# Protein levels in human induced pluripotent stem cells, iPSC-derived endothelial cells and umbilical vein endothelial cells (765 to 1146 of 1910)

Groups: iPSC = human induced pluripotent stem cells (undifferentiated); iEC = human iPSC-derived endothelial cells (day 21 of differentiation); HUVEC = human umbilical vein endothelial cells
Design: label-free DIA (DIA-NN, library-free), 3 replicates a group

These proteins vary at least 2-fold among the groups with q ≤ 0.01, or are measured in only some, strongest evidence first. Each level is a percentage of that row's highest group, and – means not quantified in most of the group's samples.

gene name,description,iPSC,iEC,HUVEC
TMEM14B,Transmembrane protein 14B,100,12,–
TMPO,"Lamina-associated polypeptide 2, isoform alpha",100,17,28
UTP15,U3 small nucleolar RNA-associated protein 15 homolog,100,21,17
LMO7,LIM domain only protein 7,20,100,70
BRWD3,Bromodomain and WD repeat-containing protein 3,100,14,–
C2CD2L,Phospholipid transfer protein C2CD2L,13,100,52
MAU2,MAU2 chromatid cohesion factor homolog,100,19,17
ACOX3,Peroxisomal acyl-coenzyme A oxidase 3,21,100,69
MMP2,72 kDa type IV collagenase,13,48,100
ENAH,Protein enabled homolog,98,100,19
TJP2,Tight junction protein 2,100,20,79
HNRNPC,Heterogeneous nuclear ribonucleoproteins C1/C2,100,23,17
CBS,Cystathionine beta-synthase,100,16,12
CDC42BPA,Serine/threonine-protein kinase MRCK alpha,19,100,79
ARPC5,Actin-related protein 2/3 complex subunit 5,19,93,100
RBM4B/RBM4,RNA-binding protein 4B,100,24,20
GTF3C3,General transcription factor 3C polypeptide 3,100,21,19
CPVL,Probable serine carboxypeptidase CPVL,100,11,42
CDC42EP3,Cdc42 effector protein 3,13,100,35
KIN,DNA/RNA-binding protein KIN17,100,27,18
RBMX/RBMXL1,"RNA-binding motif protein, X chromosome",100,23,17
FBN1,Fibrillin-1,12,100,19
ACOT9,"Acyl-coenzyme A thioesterase 9, mitochondrial",20,70,100
GTF3C2,General transcription factor 3C polypeptide 2,100,19,19
DDX21,Nucleolar RNA helicase 2,100,20,16
FILIP1,Filamin-A-interacting protein 1,11,78,100
AGFG2,Arf-GAP domain and FG repeat-containing protein 2,16,44,100
LIG3,DNA ligase 3,100,29,20
ARHGDIA,Rho GDP-dissociation inhibitor 1,14,76,100
CHPF2,Chondroitin sulfate glucuronyltransferase,15,100,73
TECPR1,Tectonin beta-propeller repeat-containing protein 1,16,42,100
UBTF,Nucleolar transcription factor 1,100,25,16
EARS2,"Nondiscriminating glutamyl-tRNA synthetase EARS2, mitochondrial",100,48,14
CNTNAP3,Contactin-associated protein-like 3,11,–,100
ERGIC1,Endoplasmic reticulum-Golgi intermediate compartment protein 1,22,100,91
MYO3B,Myosin-IIIb,100,63,19
CTSZ,Cathepsin Z,15,75,100
AAK1,AP2-associated protein kinase 1,18,100,71
GALE,UDP-glucose 4-epimerase,16,100,86
GGT5,Glutathione hydrolase 5 proenzyme,–,15,100
NADSYN1,Glutamine-dependent NAD(+) synthetase,11,32,100
ARHGAP27,Rho GTPase-activating protein 27,10,–,100
TBC1D20,TBC1 domain family member 20,17,73,100
NEK6,Serine/threonine-protein kinase Nek6,10,100,54
AK3,"GTP:AMP phosphotransferase AK3, mitochondrial",18,52,100
ICE1,Little elongation complex subunit 1,100,–,12
WDR75,WD repeat-containing protein 75,100,22,18
HECTD3,E3 ubiquitin-protein ligase HECTD3,16,41,100
EPS8,Epidermal growth factor receptor kinase substrate 8,12,100,25
TAX1BP3,Tax1-binding protein 3,15,79,100
ZCCHC3,Zinc finger CCHC domain-containing protein 3,100,40,17
SNAP29,Synaptosomal-associated protein 29,20,54,100
NOP14,Nucleolar protein 14,100,17,15
PAM,Peptidyl-glycine alpha-amidating monooxygenase,12,48,100
TOP2B,DNA topoisomerase 2-beta,100,24,16
SUGP2,SURP and G-patch domain-containing protein 2,100,21,20
RPS6KA1,Ribosomal protein S6 kinase alpha-1,100,14,–
DDX49,Probable ATP-dependent RNA helicase DDX49,100,19,18
LEO1,RNA polymerase-associated protein LEO1,100,42,16
PDK1,"[Pyruvate dehydrogenase (acetyl-transferring)] kinase isozyme 1, mitochondrial",100,14,–
RNF138,E3 ubiquitin-protein ligase RNF138,100,13,–
NCAPH,Condensin complex subunit 2,100,10,13
ZBTB10,Zinc finger and BTB domain-containing protein 10,100,24,13
SMARCA1,SWI/SNF-related matrix-associated actin-dependent regulator of chromatin subfamily A member 1,100,39,17
PHF10,PHD finger protein 10,100,15,–
CELF1,CUGBP Elav-like family member 1,100,30,19
S100A13,Protein S100-A13,17,94,100
SENP2,Sentrin-specific protease 2,100,19,12
ARHGEF15,Rho guanine nucleotide exchange factor 15,–,14,100
DOCK10,Dedicator of cytokinesis protein 10,12,30,100
TOP3A,DNA topoisomerase 3-alpha,100,15,14
ACTR1A,Alpha-centractin,25,93,100
RAB27B/RAB27A,Ras-related protein Rab-27B,19,89,100
DBNL,Drebrin-like protein,18,71,100
LLGL1,Lethal(2) giant larvae protein homolog 1,100,23,24
ESRRA,Steroid hormone receptor ERR1,100,16,13
NDC1,Nucleoporin NDC1,100,22,16
PKP4,Plakophilin-4,100,14,–
PFKP,"ATP-dependent 6-phosphofructokinase, platelet type",13,43,100
MYBBP1A,Myb-binding protein 1A,100,25,17
MAP7D1,MAP7 domain-containing protein 1,19,100,73
MGA,MAX gene-associated protein,100,15,17
WDR46,WD repeat-containing protein 46,100,22,17
ZMYM1,Zinc finger MYM-type protein 1,100,17,29
TRRAP,Transformation/transcription domain-associated protein,100,22,16
HNRNPL,Heterogeneous nuclear ribonucleoprotein L,100,25,17
DMAP1,DNA methyltransferase 1-associated protein 1,100,17,13
SRRM1,Serine/arginine repetitive matrix protein 1,100,35,19
FHOD1,FH1/FH2 domain-containing protein 1,18,59,100
FKBP10,Peptidyl-prolyl cis-trans isomerase FKBP10,24,100,34
BCOR,BCL-6 corepressor,100,14,–
LMF2,Lipase maturation factor 2,20,100,51
CCDC93,Coiled-coil domain-containing protein 93,11,72,100
STK35,Serine/threonine-protein kinase 35,100,15,15
ING1,Inhibitor of growth protein 1,100,33,13
MTDH,Protein LYRIC,24,78,100
DEGS1,Sphingolipid delta(4)-desaturase DES1,24,100,95
XPR1,Solute carrier family 53 member 1,100,31,13
PPP3CC,Serine/threonine-protein phosphatase 2B catalytic subunit gamma isoform,12,68,100
ERRFI1,ERBB receptor feedback inhibitor 1,11,100,58
CNTNAP1,Contactin-associated protein 1,18,22,100
CDK4,Cyclin-dependent kinase 4,18,46,100
GLS,"Glutaminase kidney isoform, mitochondrial",20,100,98
VIRMA,Protein virilizer homolog,100,24,20
TEX10,Testis-expressed protein 10,100,22,18
ALDH1B1,"Aldehyde dehydrogenase X, mitochondrial",100,58,19
LRBA,Lipopolysaccharide-responsive and beige-like anchor protein,100,18,25
CNN1,Calponin-1,17,100,–
GDAP1,Ganglioside-induced differentiation-associated protein 1,100,15,–
CROCC,Rootletin,100,27,15
ACSS3,"Acyl-CoA synthetase short-chain family member 3, mitochondrial",100,18,16
PYGB,"Glycogen phosphorylase, brain form",19,100,63
IFIT3,Interferon-induced protein with tetratricopeptide repeats 3,18,–,100
USP36,Ubiquitin carboxyl-terminal hydrolase 36,100,17,17
DNASE2,Deoxyribonuclease-2-alpha,100,15,53
RAB38/RAB32,Ras-related protein Rab-38,19,100,89
SSRP1,FACT complex subunit SSRP1,100,25,25
POLD2,DNA polymerase delta subunit 2,100,19,35
KRIT1,Krev interaction trapped protein 1,17,55,100
SRGAP1,SLIT-ROBO Rho GTPase-activating protein 1,15,65,100
FHL1,Four and a half LIM domains protein 1,11,46,100
SURF6,Surfeit locus protein 6,100,23,14
RHOBTB3,Rho-related BTB domain-containing protein 3,11,30,100
PGM2,Phosphopentomutase,22,77,100
LNPK,Endoplasmic reticulum junction formation protein lunapark,36,100,15
MYEF2,Myelin expression factor 2,100,15,17
PGRMC1,Membrane-associated progesterone receptor component 1,100,39,21
NAT10,RNA cytidine acetyltransferase,100,21,22
SLC3A2,Amino acid transporter heavy chain SLC3A2,100,55,14
RNF213,E3 ubiquitin-protein ligase RNF213,17,17,100
RRP15,RRP15-like protein,100,25,18
GPX1,Glutathione peroxidase 1,24,64,100
RCL1,RNA 3'-terminal phosphate cyclase-like protein,100,23,19
SMARCE1,SWI/SNF-related matrix-associated actin-dependent regulator of chromatin subfamily E member 1,100,24,17
DHFR,Dihydrofolate reductase,100,15,44
KIF14,Kinesin-like protein KIF14,100,17,–
UGGT2,UDP-glucose:glycoprotein glucosyltransferase 2,19,100,27
PCK2,"Phosphoenolpyruvate carboxykinase [GTP], mitochondrial",100,87,22
TPST1,Protein-tyrosine sulfotransferase 1,17,100,28
SUCLG2,"Succinate--CoA ligase [GDP-forming] subunit beta, mitochondrial",22,71,100
DOCK6,Dedicator of cytokinesis protein 6,15,46,100
MBD3,Methyl-CpG-binding domain protein 3,100,21,22
ARFGAP3,ADP-ribosylation factor GTPase-activating protein 3,17,100,69
BPGM,Bisphosphoglycerate mutase,13,100,94
PPT1,Palmitoyl-protein thioesterase 1,100,16,20
CD68,Macrosialin,–,14,100
TRAF4,TNF receptor-associated factor 4,100,14,–
YY1/ZFP42,Transcriptional repressor protein YY1,100,24,15
NUDT4B/NUDT4,Diphosphoinositol polyphosphate phosphohydrolase NUDT4B,13,88,100
CPSF2,Cleavage and polyadenylation specificity factor subunit 2,100,21,20
DCAF13,DDB1- and CUL4-associated factor 13,100,21,18
ZFC3H1,Zinc finger C3H1 domain-containing protein,100,32,21
NLN,"Neurolysin, mitochondrial",100,25,30
H1-3,Histone H1.3,100,16,25
CASKIN2,Caskin-2,13,47,100
ERAP1,Endoplasmic reticulum aminopeptidase 1,19,62,100
RTCA,RNA 3'-terminal phosphate cyclase,22,100,69
NUP85,Nuclear pore complex protein Nup85,100,31,19
RNASEH2A,Ribonuclease H2 subunit A,100,12,22
PLBD1,Phospholipase B-like 1,100,25,–
FAT1,Protocadherin Fat 1,21,100,–
NTHL1,Endonuclease III-like protein 1,100,19,19
FYCO1,FYVE and coiled-coil domain-containing protein 1,20,54,100
SCARB1,Scavenger receptor class B member 1,100,18,43
ARMCX2,Armadillo repeat-containing X-linked protein 2,100,98,19
CHD1,Chromodomain-helicase-DNA-binding protein 1,100,26,18
MRS2,"Magnesium transporter MRS2 homolog, mitochondrial",100,35,17
SPIN1,Spindlin-1,100,38,19
GLT8D1,Glycosyltransferase 8 domain-containing protein 1,22,100,47
SEC16A,Protein transport protein Sec16A,21,87,100
SPEN,Msx2-interacting protein,100,29,14
BORCS5,BLOC-1-related complex subunit 5,14,100,93
CTSC,Dipeptidyl peptidase 1,100,22,16
INTS6L/INTS6,Integrator complex subunit 6-like,100,38,14
PTPN2,Tyrosine-protein phosphatase non-receptor type 2,100,28,19
MORF4L1,Mortality factor 4-like protein 1,100,24,19
POLR2H,"DNA-directed RNA polymerases I, II, and III subunit RPABC3",100,24,23
GTF3C4,General transcription factor 3C polypeptide 4,100,25,23
THOC5,THO complex subunit 5,100,31,14
EDEM3,ER degradation-enhancing alpha-mannosidase-like protein 3,19,100,37
UTP6,U3 small nucleolar RNA-associated protein 6 homolog,100,22,19
IRAK1,Interleukin-1 receptor-associated kinase 1,15,43,100
TXNDC5,Thioredoxin domain-containing protein 5,19,71,100
GUK1,Guanylate kinase,20,72,100
USP28,Ubiquitin carboxyl-terminal hydrolase 28,100,16,15
REXO2,"Oligoribonuclease, mitochondrial",22,100,77
CDK17,Cyclin-dependent kinase 17,21,94,100
OARD1,ADP-ribose glycohydrolase OARD1,100,17,14
EDIL3,EGF-like repeat and discoidin I-like domain-containing protein 3,17,100,45
ARMCX1,Armadillo repeat-containing X-linked protein 1,97,100,15
RSF1,Remodeling and spacing factor 1,100,21,16
TGS1,Trimethylguanosine synthase,100,19,27
PARVB,Beta-parvin,21,75,100
POFUT2,GDP-fucose protein O-fucosyltransferase 2,23,100,36
SDAD1,Protein SDA1 homolog,100,26,19
POLR2G,DNA-directed RNA polymerase II subunit RPB7,100,25,23
FTSJ3,pre-rRNA 2'-O-ribose RNA methyltransferase FTSJ3,100,21,18
ATAD2,ATPase family AAA domain-containing protein 2,100,13,–
PTPRF,Receptor-type tyrosine-protein phosphatase F,100,20,43
RPF2,Ribosome production factor 2 homolog,100,27,19
ABHD17B,Alpha/beta hydrolase domain-containing protein 17B,100,21,23
BUD13,BUD13 homolog,100,15,–
STK10,Serine/threonine-protein kinase 10,16,89,100
MIDEAS,Mitotic deacetylase-associated SANT domain protein,13,42,100
KAT5,Histone acetyltransferase KAT5,100,17,19
EBNA1BP2,Probable rRNA-processing protein EBP2,100,24,17
TBC1D10A,TBC1 domain family member 10A,16,100,39
PGAP4,GPI-N-acetylgalactosamine transferase PGAP4,100,16,–
EML4,Echinoderm microtubule-associated protein-like 4,100,57,22
MTFP1,Mitochondrial fission process protein 1,100,23,17
NFYB,Nuclear transcription factor Y subunit beta,100,20,26
SMC6,Structural maintenance of chromosomes protein 6,100,21,35
PLTP,Phospholipid transfer protein,100,17,–
RER1,Protein RER1,22,100,61
CCDC134,Coiled-coil domain-containing protein 134,100,34,15
GTF3C5,General transcription factor 3C polypeptide 5,100,28,24
SEPTIN11,Septin-11,24,100,36
MATR3,Matrin-3,100,26,21
PAXIP1,PAX-interacting protein 1,100,17,–
RFX3,Transcription factor RFX3,100,17,–
RBBP5,Retinoblastoma-binding protein 5,100,28,21
STXBP2,Syntaxin-binding protein 2,100,30,19
PAPOLG,Poly(A) polymerase gamma,100,21,17
RGS19,Regulator of G-protein signaling 19,15,100,71
PEX11B,Peroxisomal membrane protein 11B,22,100,96
CSTF2T,Cleavage stimulation factor subunit 2 tau variant,100,19,30
ANP32B,Acidic leucine-rich nuclear phosphoprotein 32 family member B,26,95,100
FBLL1/FBL,RNA 2'-O-methyltransferase FBLL1,100,24,19
GRAP,GRB2-related adapter protein,–,19,100
POLR1E,DNA-directed RNA polymerase I subunit RPA49,100,18,16
SBDS,Ribosome maturation protein SBDS,16,87,100
IGSF8,Immunoglobulin superfamily member 8,100,16,–
SUMF1,Formylglycine-generating enzyme,18,74,100
PPM1B,Protein phosphatase 1B,100,26,15
PDCD11,Protein RRP5 homolog,100,22,22
SMC5,Structural maintenance of chromosomes protein 5,100,24,21
SFXN2,Sideroflexin-2,100,47,15
VAMP2/VAMP3,Vesicle-associated membrane protein 2,25,100,98
ACADM,"Medium-chain specific acyl-CoA dehydrogenase, mitochondrial",100,52,24
UPF3B,Regulator of nonsense transcripts 3B,100,23,21
SEC61A2,Protein transport protein Sec61 subunit alpha isoform 2,100,13,–
POU2F1,"POU domain, class 2, transcription factor 1",100,17,–
AHCTF1,Protein ELYS,100,38,22
GYG2,Glycogenin-2,100,14,–
SRSF7,Serine/arginine-rich splicing factor 7,100,24,21
FAM133B,Protein FAM133B,100,15,37
CHMP4B,Charged multivesicular body protein 4b,23,53,100
AKR1C3,Aldo-keto reductase family 1 member C3,31,14,100
ARAP3,"Arf-GAP with Rho-GAP domain, ANK repeat and PH domain-containing protein 3",21,62,100
NUP58,Nucleoporin p58/p45,100,41,22
ECI1,"Enoyl-CoA delta isomerase 1, mitochondrial",100,62,25
SLC12A6/SLC12A4,Solute carrier family 12 member 6,24,100,56
KNOP1,Lysine-rich nucleolar protein 1,100,16,17
RIOX1,Ribosomal oxygenase 1,100,26,17
EXOSC4,Exosome complex component RRP41,100,26,21
IMP4,U3 small nucleolar ribonucleoprotein protein IMP4,100,26,19
ELMO2,Engulfment and cell motility protein 2,23,69,100
BSG,Basigin,100,26,20
HTRA2,"Serine protease HTRA2, mitochondrial",21,67,100
PDS5A,Sister chromatid cohesion protein PDS5 homolog A,100,24,29
COPG2,Coatomer subunit gamma-2,100,47,21
NSD3,Histone-lysine N-methyltransferase NSD3,100,18,21
RSL1D1,Ribosomal L1 domain-containing protein 1,100,24,22
UTY/KDM6A,Histone demethylase UTY,100,37,15
IGF2R,Cation-independent mannose-6-phosphate receptor,67,100,23
EIF4A3,Eukaryotic initiation factor 4A-III,100,26,25
SLC25A12,"Electrogenic aspartate/glutamate antiporter SLC25A12, mitochondrial",23,69,100
ADNP,Activity-dependent neuroprotector homeobox protein,100,25,20
ACAT1,"Acetyl-CoA acetyltransferase, mitochondrial",27,44,100
KMT2A,Histone-lysine N-methyltransferase 2A,100,18,17
UBQLN4,Ubiquilin-4,100,18,–
SMARCB1,SWI/SNF-related matrix-associated actin-dependent regulator of chromatin subfamily B member 1,100,25,24
ABHD14B,Putative protein-lysine deacylase ABHD14B,14,100,87
TRPV2,Transient receptor potential cation channel subfamily V member 2,–,100,18
NAV2,Neuron navigator 2,100,16,–
HNRNPH3,Heterogeneous nuclear ribonucleoprotein H3,100,24,19
MAP1B,Microtubule-associated protein 1B,21,100,85
BDH1,"D-beta-hydroxybutyrate dehydrogenase, mitochondrial",100,16,–
UTP25,U3 small nucleolar RNA-associated protein 25 homolog,100,21,19
MORF4L2/MORF4L1,Mortality factor 4-like protein 2,100,31,20
FEN1,Flap endonuclease 1,100,19,42
SEC22A,Vesicle-trafficking protein SEC22a,23,74,100
CLIC1,Chloride intracellular channel protein 1,16,81,100
HEBP1,Heme-binding protein 1,22,37,100
EPM2AIP1,EPM2A-interacting protein 1,22,100,71
EPB41L5,Band 4.1-like protein 5,100,19,–
EXTL2,Exostosin-like 2,100,82,23
UTP4,U3 small nucleolar RNA-associated protein 4 homolog,100,22,23
SLK,STE20-like serine/threonine-protein kinase,21,39,100
GBA1,Lysosomal acid glucosylceramidase,22,78,100
MYO1D,Unconventional myosin-Id,18,24,100
GSDMD,Gasdermin-D,19,33,100
RAB29/RAB38/RAB32,Ras-related protein Rab-7L1,26,100,95
NUMA1,Nuclear mitotic apparatus protein 1,100,19,23
BRD4,Bromodomain-containing protein 4,100,23,30
MGAT2,"Alpha-1,6-mannosyl-glycoprotein 2-beta-N-acetylglucosaminyltransferase",26,93,100
AP1G2,AP-1 complex subunit gamma-like 2,73,17,100
HOMER1,Homer protein homolog 1,100,21,–
RAB25,Ras-related protein Rab-25,100,–,16
ASPH,Aspartyl/asparaginyl beta-hydroxylase,27,100,89
BRIX1,Ribosome biogenesis protein BRX1 homolog,100,27,20
POGLUT3,Protein O-glucosyltransferase 3,25,100,84
SORBS3,Vinexin,20,100,99
BCAT2,"Branched-chain-amino-acid aminotransferase, mitochondrial",24,76,100
RCN1,Reticulocalbin-1,20,100,74
IRF2BPL,Probable E3 ubiquitin-protein ligase IRF2BPL,100,61,25
C11orf98,Uncharacterized protein C11orf98,100,24,26
BTN2A1,Butyrophilin subfamily 2 member A1,22,100,59
CELF2,CUGBP Elav-like family member 2,100,16,81
HMGA1,High mobility group protein HMG-I/HMG-Y,76,24,100
TBL3,Transducin beta-like protein 3,100,27,22
APOBEC3C,DNA dC->dU-editing enzyme APOBEC-3C,40,100,18
HDLBP,Vigilin,28,100,65
SLX9,Ribosome biogenesis protein SLX9 homolog,100,25,26
HLA-A,"HLA class I histocompatibility antigen, A alpha chain",26,16,100
TERF1,Telomeric repeat-binding factor 1,100,18,–
GPSM1,G-protein-signaling modulator 1,15,100,70
NEFM/VIM/DES/…,Neurofilament medium polypeptide,–,19,100
FAM8A1,Protein FAM8A1,20,100,73
NOL6,Nucleolar protein 6,100,23,22
CPSF1,Cleavage and polyadenylation specificity factor subunit 1,100,24,22
SUMO1P1/SUMO1,Small ubiquitin-related modifier 5,100,19,38
SAMD9,Sterile alpha motif domain-containing protein 9,–,16,100
COTL1,Coactosin-like protein,17,100,78
CERS4,Ceramide synthase 4,100,17,–
VPS26C,Vacuolar protein sorting-associated protein 26C,25,64,100
SLC25A46,Mitochondrial outer membrane protein SLC25A46,20,100,81
PPP1R14B,Protein phosphatase 1 regulatory subunit 14B,15,61,100
PIR,Pirin,31,24,100
USP11,Ubiquitin carboxyl-terminal hydrolase 11,100,28,21
ACTN4,Alpha-actinin-4,28,100,99
DDX39A/DDX39B,ATP-dependent RNA helicase DDX39A,100,28,24
SLC30A7,Zinc transporter 7,24,100,55
GINS1,DNA replication complex GINS protein PSF1,100,–,19
UBAC2,Ubiquitin-associated domain-containing protein 2,100,30,18
RTN2,Reticulon-2,17,100,–
MEN1,Menin,100,23,16
LYSMD3,LysM and putative peptidoglycan-binding domain-containing protein 3,16,87,100
ZNF644,Zinc finger protein 644,100,15,–
PNO1,RNA-binding protein PNO1,100,25,24
ITGB3,Integrin beta-3,–,23,100
SMU1,WD40 repeat-containing protein SMU1,100,32,21
NOP9,Nucleolar protein 9,100,20,26
ISCA2,"Iron-sulfur cluster assembly 2 homolog, mitochondrial",100,38,18
GM2A,Ganglioside GM2 activator,100,17,34
COL6A2,Collagen alpha-2(VI) chain,19,100,–
B3GAT3,Galactosylgalactosylxylosylprotein 3-beta-glucuronosyltransferase 3,26,100,53
PRKAR2A,cAMP-dependent protein kinase type II-alpha regulatory subunit,30,100,95
ZNF516,Zinc finger protein 516,100,19,–
PWP2,Periodic tryptophan protein 2 homolog,100,22,22
XPO5,Exportin-5,100,21,36
YIF1B,Protein YIF1B,29,93,100
TBCEL,Tubulin-specific chaperone cofactor E-like protein,20,71,100
SH3GL1,Endophilin-A2,23,58,100
BPNT2,"Golgi-resident adenosine 3',5'-bisphosphate 3'-phosphatase",24,100,55
COMMD4,COMM domain-containing protein 4,21,91,100
PARN,Poly(A)-specific ribonuclease PARN,100,28,24
ME1,NADP-dependent malic enzyme,19,100,57
MYH3/MYH9/MYH10/…,Myosin-3,17,76,100
RECQL,ATP-dependent DNA helicase Q1,28,77,100
TTF2,Transcription termination factor 2,100,24,32
CHD9/CHD8/CHD7,Chromodomain-helicase-DNA-binding protein 9,100,18,–
PHF8,Histone lysine demethylase PHF8,100,19,–
ERGIC3,Endoplasmic reticulum-Golgi intermediate compartment protein 3,23,100,94
PPIG,Peptidyl-prolyl cis-trans isomerase G,100,29,23
ACIN1,Apoptotic chromatin condensation inducer in the nucleus,100,31,23
GLI2,Zinc finger protein GLI2,100,19,–
EPHX1,Epoxide hydrolase 1,100,26,21
FRYL,Protein furry homolog-like,27,74,100
MPHOSPH8,M-phase phosphoprotein 8,100,26,22
ASAH1,Acid ceramidase,38,100,21
CTR9,RNA polymerase-associated protein CTR9 homolog,100,26,22
TARS2,"Threonine--tRNA ligase, mitochondrial",100,29,24
PAK1,Serine/threonine-protein kinase PAK 1,100,21,–
GOLGA3,Golgin subfamily A member 3,27,100,84
ARHGAP17,Rho GTPase-activating protein 17,23,52,100
FOXK1,Forkhead box protein K1,21,100,72
INTS3,Integrator complex subunit 3,100,38,21
SNRPF,Small nuclear ribonucleoprotein F,100,33,28
NOM1,Nucleolar MIF4G domain-containing protein 1,100,21,18
ZNF280D,Zinc finger protein 280D,100,18,–
ATPAF1,ATP synthase mitochondrial F1 complex assembly factor 1,100,27,28